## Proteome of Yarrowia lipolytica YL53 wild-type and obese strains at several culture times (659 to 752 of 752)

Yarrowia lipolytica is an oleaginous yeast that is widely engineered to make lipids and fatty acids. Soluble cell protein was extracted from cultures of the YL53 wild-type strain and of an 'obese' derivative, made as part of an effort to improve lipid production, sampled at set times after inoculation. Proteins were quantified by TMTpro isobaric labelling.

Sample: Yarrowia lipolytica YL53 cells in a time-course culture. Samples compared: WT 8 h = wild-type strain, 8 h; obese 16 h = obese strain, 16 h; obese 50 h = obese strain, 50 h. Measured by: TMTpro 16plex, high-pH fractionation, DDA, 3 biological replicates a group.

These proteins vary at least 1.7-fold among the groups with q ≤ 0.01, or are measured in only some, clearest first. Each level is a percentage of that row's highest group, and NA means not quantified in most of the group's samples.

YALI_CBS10739_C001360.1 Note:Similar to 17.8 kDa class I heat shock protein (Daucus carota): WT 8 h = 56, obese 16 h = 94, obese 50 h = 100
YALI_CBS10739_D004890.1 Note:Similar to ATP17 ATP synthase subunit f, mitochondrial (Yarrowia lipolytica (strain CLIB 122 / E 150)): WT 8 h = 57, obese 16 h = 60, obese 50 h = 100
YALI_CBS10739_A001040.1 Note:Similar to HUB1 Ubiquitin-like modifier HUB1 (Debaryomyces hansenii (strain ATCC 36239 / CBS 767 / BCRC 21394 / JCM 1990 / NBRC 0083 / IGC 2968)): WT 8 h = 100, obese 16 h = 92, obese 50 h = 53
YALI_CBS10739_E007070.1 Note:Similar to PST2 Protoplast secreted protein 2 (Saccharomyces cerevisiae (strain ATCC 204508 / S288c)): WT 8 h = 58, obese 16 h = 58, obese 50 h = 100
YALI_CBS10739_A005490.1: WT 8 h = 100, obese 16 h = 68, obese 50 h = 53
YALI_CBS10739_D000010.1 Note:Similar to araE Arabinose-proton symporter (Klebsiella oxytoca): WT 8 h = 100, obese 16 h = 54, obese 50 h = 59
YALI_CBS10739_B006570.1 Note:Similar to HMO1 High mobility group protein 1 (Saccharomyces cerevisiae (strain ATCC 204508 / S288c)): WT 8 h = 100, obese 16 h = 76, obese 50 h = 52
GPR1 Note:Similar to GPR1 Glyoxylate pathway regulator (Yarrowia lipolytica (strain CLIB 122 / E 150)): WT 8 h = 100, obese 16 h = 79, obese 50 h = 51
YALI_CBS10739_E006170.1 Note:Similar to SRB7 Mediator of RNA polymerase II transcription subunit 21 (Yarrowia lipolytica (strain CLIB 122 / E 150)): WT 8 h = 100, obese 16 h = 64, obese 50 h = 51
YALI_CBS10739_C001810.1 Note:Protein of unknown function: WT 8 h = 100, obese 16 h = 82, obese 50 h = 49
YALI_CBS10739_D007950.1 Note:Similar to rpc37 DNA-directed RNA polymerase III subunit rpc5 (Schizosaccharomyces pombe (strain 972 / ATCC 24843)): WT 8 h = 100, obese 16 h = 66, obese 50 h = 49
YALI_CBS10739_Mi000010.1 Note:Similar to COX2 Cytochrome c oxidase subunit 2 (Yarrowia lipolytica (strain CLIB 122 / E 150)): WT 8 h = 100, obese 16 h = 56, obese 50 h = 71
YALI_CBS10739_E013580.1 Note:Protein of unknown function: WT 8 h = 100, obese 16 h = 86, obese 50 h = 53
RPL7 Note:Similar to RPL7 Large ribosomal subunit protein uL30 (Yarrowia lipolytica (strain CLIB 122 / E 150)): WT 8 h = 100, obese 16 h = 78, obese 50 h = 53
YALI_CBS10739_B000850.1 Note:Similar to Got2 Aspartate aminotransferase, mitochondrial (Mus musculus): WT 8 h = 60, obese 16 h = 57, obese 50 h = 100
YALI_CBS10739_B005640.1 Note:Similar to pep12 Syntaxin pep12 (Schizosaccharomyces pombe (strain 972 / ATCC 24843)): WT 8 h = 57, obese 16 h = 100, obese 50 h = 79
YALI_CBS10739_C005980.1 Note:Similar to REH1 Cytoplasmic 60S subunit biogenesis factor REH1 (Saccharomyces cerevisiae (strain ATCC 204508 / S288c)): WT 8 h = 100, obese 16 h = 84, obese 50 h = 55
YALI_CBS10739_B000340.1 Note:Protein of unknown function: WT 8 h = 56, obese 16 h = 63, obese 50 h = 100
YALI_CBS10739_F007320.1 Note:Similar to RPB9 DNA-directed RNA polymerase II subunit RPB9 (Eremothecium gossypii (strain ATCC 10895 / CBS 109.51 / FGSC 9923 / NRRL Y-1056)): WT 8 h = 100, obese 16 h = 81, obese 50 h = 57
YALI_CBS10739_D006510.1 Note:Similar to CLPTM1 Putative lipid scramblase CLPTM1 (Homo sapiens): WT 8 h = 51, obese 16 h = 100, obese 50 h = 81
YALI_CBS10739_E002610.16 Note:Protein of unknown function: WT 8 h = 56, obese 16 h = 78, obese 50 h = 100
YALI_CBS10739_D008050.1 Note:Protein of unknown function: WT 8 h = 58, obese 16 h = 57, obese 50 h = 100
YALI_CBS10739_D005410.1 Note:Similar to BUD20 Bud site selection protein 20 (Saccharomyces cerevisiae (strain ATCC 204508 / S288c)): WT 8 h = 100, obese 16 h = 76, obese 50 h = 53
YALI_CBS10739_E004020.1 Note:Similar to MRPS16 Small ribosomal subunit protein bS16m (Saccharomyces cerevisiae (strain ATCC 204508 / S288c)): WT 8 h = 100, obese 16 h = 72, obese 50 h = 53
YALI_CBS10739_E000330.1 Note:Similar to BOL1 BolA-like protein 1 (Saccharomyces cerevisiae (strain ATCC 204508 / S288c)): WT 8 h = 100, obese 16 h = 81, obese 50 h = 56
YALI_CBS10739_D009800.1 Note:Protein of unknown function: WT 8 h = 56, obese 16 h = 74, obese 50 h = 100
YALI_CBS10739_A000260.1 Note:Protein of unknown function: WT 8 h = 100, obese 16 h = 74, obese 50 h = 52
YALI_CBS10739_E009150.1 Note:Similar to opsB Probable aspartic-type endopeptidase opsB (Aspergillus oryzae (strain ATCC 42149 / RIB 40)): WT 8 h = 57, obese 16 h = 77, obese 50 h = 100
YALI_CBS10739_D001110.1 Note:Similar to GSF2 Glucose-signaling factor 2 (Saccharomyces cerevisiae (strain ATCC 204508 / S288c)): WT 8 h = 100, obese 16 h = 67, obese 50 h = 57
YALI_CBS10739_C009810.1 Note:Similar to DYNC1I2 Cytoplasmic dynein 1 intermediate chain 2 (Bos taurus): WT 8 h = 81, obese 16 h = 100, obese 50 h = 57
YALI_CBS10739_C011490.1 Note:Similar to poxM Cytochrome P450 monooxygenase poxM (Penicillium oxalicum (strain 114-2 / CGMCC 5302)): WT 8 h = 100, obese 16 h = 54, obese 50 h = 50
SEC61 Note:Similar to SEC61 Protein transport protein SEC61 subunit alpha (Yarrowia lipolytica (strain CLIB 122 / E 150)): WT 8 h = 51, obese 16 h = 100, obese 50 h = 98
YALI_CBS10739_F007020.1 Note:Protein of unknown function: WT 8 h = 100, obese 16 h = 89, obese 50 h = 53
YALI_CBS10739_F002120.1 Note:Protein of unknown function: WT 8 h = 100, obese 16 h = 68, obese 50 h = 52
YALI_CBS10739_F008330.1 Note:Protein of unknown function: WT 8 h = 100, obese 16 h = 81, obese 50 h = 56
YALI_CBS10739_D009100.1 Note:Similar to HSA1 Heat shock protein 70 1 (Pichia angusta): WT 8 h = 56, obese 16 h = 69, obese 50 h = 100
YALI_CBS10739_E003590.1 Note:Protein of unknown function: WT 8 h = 100, obese 16 h = 100, obese 50 h = 56
MRH4 Note:Similar to MRH4 ATP-dependent RNA helicase MRH4, mitochondrial (Yarrowia lipolytica (strain CLIB 122 / E 150)): WT 8 h = 56, obese 16 h = 56, obese 50 h = 100
YALI_CBS10739_E011850.1 Note:Similar to pop1 Ribonucleases P/MRP protein subunit pop1 (Schizosaccharomyces pombe (strain 972 / ATCC 24843)): WT 8 h = 77, obese 16 h = 56, obese 50 h = 100
YALI_CBS10739_F008450.1 Note:Similar to SMPD1 Sphingomyelin phosphodiesterase (Homo sapiens): WT 8 h = 57, obese 16 h = 85, obese 50 h = 100
YALI_CBS10739_E011070.1 Note:Protein of unknown function: WT 8 h = 57, obese 16 h = 60, obese 50 h = 100
YALI_CBS10739_F003630.1 Note:Similar to RPL29 Large ribosomal subunit protein eL29 (Candida albicans (strain SC5314 / ATCC MYA-2876)): WT 8 h = 100, obese 16 h = 96, obese 50 h = 53
YALI_CBS10739_A000300.1 Note:Similar to plp1 Thioredoxin domain-containing protein plp1 (Schizosaccharomyces pombe (strain 972 / ATCC 24843)): WT 8 h = 100, obese 16 h = 85, obese 50 h = 53
YALI_CBS10739_F000200.1 Note:Similar to GLN1 Glutamine synthetase (Yarrowia lipolytica (strain CLIB 122 / E 150)): WT 8 h = 75, obese 16 h = 56, obese 50 h = 100
YALI_CBS10739_F007530.1 Note:Protein of unknown function: WT 8 h = 56, obese 16 h = 73, obese 50 h = 100
YALI_CBS10739_D001830.1 Note:Similar to SPAC17C9.06 SAM50-like protein SPAC17C9.06 (Schizosaccharomyces pombe (strain 972 / ATCC 24843)): WT 8 h = 57, obese 16 h = 62, obese 50 h = 100
YALI_CBS10739_E002360.1 Note:Protein of unknown function: WT 8 h = 60, obese 16 h = 100, obese 50 h = 58
YALI_CBS10739_E014610.1 Note:Similar to GAL7 Galactose-1-phosphate uridylyltransferase (Kluyveromyces lactis (strain ATCC 8585 / CBS 2359 / DSM 70799 / NBRC 1267 / NRRL Y-1140 / WM37)): WT 8 h = 100, obese 16 h = 55, obese 50 h = 58
YALI_CBS10739_E015000.1 Note:Similar to TUL1 Transmembrane E3 ubiquitin-protein ligase 1 (Saccharomyces cerevisiae (strain ATCC 204508 / S288c)): WT 8 h = 56, obese 16 h = 67, obese 50 h = 100
YALI_CBS10739_C004130.1 Note:Protein of unknown function: WT 8 h = 55, obese 16 h = 64, obese 50 h = 100
YALI_CBS10739_D001980.1 Note:Similar to SPBC23E6.01c Uncharacterized RNA-binding protein C23E6.01c (Schizosaccharomyces pombe (strain 972 / ATCC 24843)): WT 8 h = 100, obese 16 h = 71, obese 50 h = 57
YALI_CBS10739_E005210.1 Note:Similar to SOR1 Sorbitol dehydrogenase 1 (Saccharomyces cerevisiae (strain ATCC 204508 / S288c)): WT 8 h = 56, obese 16 h = 82, obese 50 h = 100
YALI_CBS10739_C008440.1 Note:Similar to nrk1 Nicotinamide riboside kinase (Schizosaccharomyces pombe (strain 972 / ATCC 24843)): WT 8 h = 54, obese 16 h = 92, obese 50 h = 100
SSU72 Note:Similar to SSU72 RNA polymerase II subunit A C-terminal domain phosphatase SSU72 (Yarrowia lipolytica (strain CLIB 122 / E 150)): WT 8 h = 100, obese 16 h = 86, obese 50 h = 54
YALI_CBS10739_F001340.1 Note:Similar to SET3 SET domain-containing protein 3 (Saccharomyces cerevisiae (strain ATCC 204508 / S288c)): WT 8 h = 54, obese 16 h = 100, obese 50 h = 79
YALI_CBS10739_E002560.1 Note:Protein of unknown function: WT 8 h = 58, obese 16 h = 100, obese 50 h = 76
YALI_CBS10739_D003300.1 Note:Protein of unknown function: WT 8 h = 100, obese 16 h = 88, obese 50 h = 52
YALI_CBS10739_E017550.1 Note:Similar to RIO2 Serine/threonine-protein kinase RIO2 (Saccharomyces cerevisiae (strain ATCC 204508 / S288c)): WT 8 h = 100, obese 16 h = 55, obese 50 h = 63
YALI_CBS10739_C006320.1 Note:Similar to SPBC19F8.03c ENTH domain-containing protein C19F8.03c (Schizosaccharomyces pombe (strain 972 / ATCC 24843)): WT 8 h = 57, obese 16 h = 72, obese 50 h = 100
YALI_CBS10739_E001510.1 Note:Similar to Txn2 Thioredoxin, mitochondrial (Rattus norvegicus): WT 8 h = 57, obese 16 h = 100, obese 50 h = 74
YALI_CBS10739_F009270.1 Note:Similar to SPAC4G8.08 Uncharacterized mitochondrial carrier C4G8.08 (Schizosaccharomyces pombe (strain 972 / ATCC 24843)): WT 8 h = 55, obese 16 h = 68, obese 50 h = 100
YALI_CBS10739_C011110.1 Note:Protein of unknown function: WT 8 h = 57, obese 16 h = 64, obese 50 h = 100
YALI_CBS10739_C007580.1 Note:Protein of unknown function: WT 8 h = 65, obese 16 h = 100, obese 50 h = 53
YALI_CBS10739_F009690.1 Note:Similar to CTT1 Catalase T (Saccharomyces cerevisiae (strain YJM789)): WT 8 h = 59, obese 16 h = 57, obese 50 h = 100
YALI_CBS10739_D005960.1 Note:Protein of unknown function: WT 8 h = 57, obese 16 h = 69, obese 50 h = 100
PPM1 Note:Similar to PPM1 Leucine carboxyl methyltransferase 1 (Yarrowia lipolytica (strain CLIB 122 / E 150)): WT 8 h = 80, obese 16 h = 56, obese 50 h = 100
YOP1 Note:Similar to YOP1 Protein YOP1 (Yarrowia lipolytica (strain CLIB 122 / E 150)): WT 8 h = 54, obese 16 h = 64, obese 50 h = 100
YALI_CBS10739_F006030.1 Note:Similar to MCH1 Probable transporter MCH1 (Gibberella zeae (strain ATCC MYA-4620 / CBS 123657 / FGSC 9075 / NRRL 31084 / PH-1)): WT 8 h = 100, obese 16 h = 63, obese 50 h = 53
YALI_CBS10739_C010060.1 Note:Protein of unknown function: WT 8 h = 67, obese 16 h = 100, obese 50 h = 54
YALI_CBS10739_A001610.1 Note:Similar to NPC2 Phosphatidylglycerol/phosphatidylinositol transfer protein (Yarrowia lipolytica (strain CLIB 122 / E 150)): WT 8 h = 71, obese 16 h = 56, obese 50 h = 100
YALI_CBS10739_C009870.1 Note:Similar to SUL2 Sulfate permease 2 (Saccharomyces cerevisiae (strain ATCC 204508 / S288c)): WT 8 h = 100, obese 16 h = 72, obese 50 h = 54
YALI_CBS10739_F007820.1 Note:Similar to DUT1 Deoxyuridine 5'-triphosphate nucleotidohydrolase (Yarrowia lipolytica (strain CLIB 122 / E 150)): WT 8 h = 100, obese 16 h = 88, obese 50 h = 57
YALI_CBS10739_E000110.1 Note:Similar to YBR242W 5'-deoxynucleotidase YBR242W (Saccharomyces cerevisiae (strain ATCC 204508 / S288c)): WT 8 h = 100, obese 16 h = 78, obese 50 h = 56
SHE3 Note:Protein of unknown function: WT 8 h = 100, obese 16 h = 81, obese 50 h = 57
YALI_CBS10739_E008590.1 Note:Protein of unknown function: WT 8 h = 54, obese 16 h = 74, obese 50 h = 100
YALI_CBS10739_F005660.1 Note:Similar to SPT4 Transcription elongation factor SPT4 (Candida albicans (strain SC5314 / ATCC MYA-2876)): WT 8 h = 100, obese 16 h = 84, obese 50 h = 57
YALI_CBS10739_D005550.1 Note:Similar to GIR2 Protein GIR2 (Saccharomyces cerevisiae (strain ATCC 204508 / S288c)): WT 8 h = 100, obese 16 h = 79, obese 50 h = 56
YALI_CBS10739_F001000.1 Note:Similar to NHX1 Endosomal/prevacuolar sodium/hydrogen exchanger (Saccharomyces cerevisiae (strain ATCC 204508 / S288c)): WT 8 h = 53, obese 16 h = 65, obese 50 h = 100
YALI_CBS10739_F005070.1 Note:Similar to YALI0F11957g Succinate dehydrogenase assembly factor 2, mitochondrial (Yarrowia lipolytica (strain CLIB 122 / E 150)): WT 8 h = 100, obese 16 h = 79, obese 50 h = 57
YALI_CBS10739_C008200.1 Note:Similar to YDR514C Uncharacterized protein YDR514C (Saccharomyces cerevisiae (strain ATCC 204508 / S288c)): WT 8 h = 100, obese 16 h = 89, obese 50 h = 57
YALI_CBS10739_E013300.1 Note:Similar to RAD3 General transcription and DNA repair factor IIH helicase subunit XPD/RAD3 (Saccharomyces cerevisiae (strain ATCC 204508 / S288c)): WT 8 h = 100, obese 16 h = 55, obese 50 h = 61
YALI_CBS10739_F009660.1 Note:Similar to KCH1 Low affinity K(+) transporter 1 (Saccharomyces cerevisiae (strain ATCC 204508 / S288c)): WT 8 h = 95, obese 16 h = 100, obese 50 h = 57
YALI_CBS10739_C007020.1 Note:Similar to ARG82 Inositol polyphosphate multikinase (Saccharomyces cerevisiae (strain ATCC 204508 / S288c)): WT 8 h = 100, obese 16 h = 57, obese 50 h = 77
TIM9 Note:Similar to TIM9 Mitochondrial import inner membrane translocase subunit TIM9 (Yarrowia lipolytica (strain CLIB 122 / E 150)): WT 8 h = 94, obese 16 h = 100, obese 50 h = 58
YALI_CBS10739_E010510.1 Note:Similar to mrc1 Mediator of replication checkpoint protein 1 (Schizosaccharomyces pombe (strain 972 / ATCC 24843)): WT 8 h = 77, obese 16 h = 100, obese 50 h = 55
YALI_CBS10739_F008760.1 Note:Similar to RPL22A Large ribosomal subunit protein eL22A (Saccharomyces cerevisiae (strain ATCC 204508 / S288c)): WT 8 h = 92, obese 16 h = 100, obese 50 h = 55
YALI_CBS10739_B003120.1 Note:Protein of unknown function: WT 8 h = 81, obese 16 h = 100, obese 50 h = 56
YALI_CBS10739_C006020.1 Note:Protein of unknown function: WT 8 h = 57, obese 16 h = 100, obese 50 h = 70
YALI_CBS10739_C008490.1 Note:Protein of unknown function: WT 8 h = 87, obese 16 h = 100, obese 50 h = 57
YTH1 Note:Similar to YTH1 mRNA 3'-end-processing protein YTH1 (Yarrowia lipolytica (strain CLIB 122 / E 150)): WT 8 h = 100, obese 16 h = 81, obese 50 h = 57
YALI_CBS10739_B000420.1 Note:Similar to mtrfr Mitochondrial translation release factor in rescue (Danio rerio): WT 8 h = 57, obese 16 h = 82, obese 50 h = 100
YALI_CBS10739_D011060.1 Note:Protein of unknown function: WT 8 h = 60, obese 16 h = 100, obese 50 h = 57
YALI_CBS10739_C010240.2 Note:Similar to Adenylate cyclase (Podospora anserina): WT 8 h = 57, obese 16 h = 86, obese 50 h = 100
YALI_CBS10739_E000630.1 Note:Protein of unknown function: WT 8 h = 100, obese 16 h = 81, obese 50 h = 58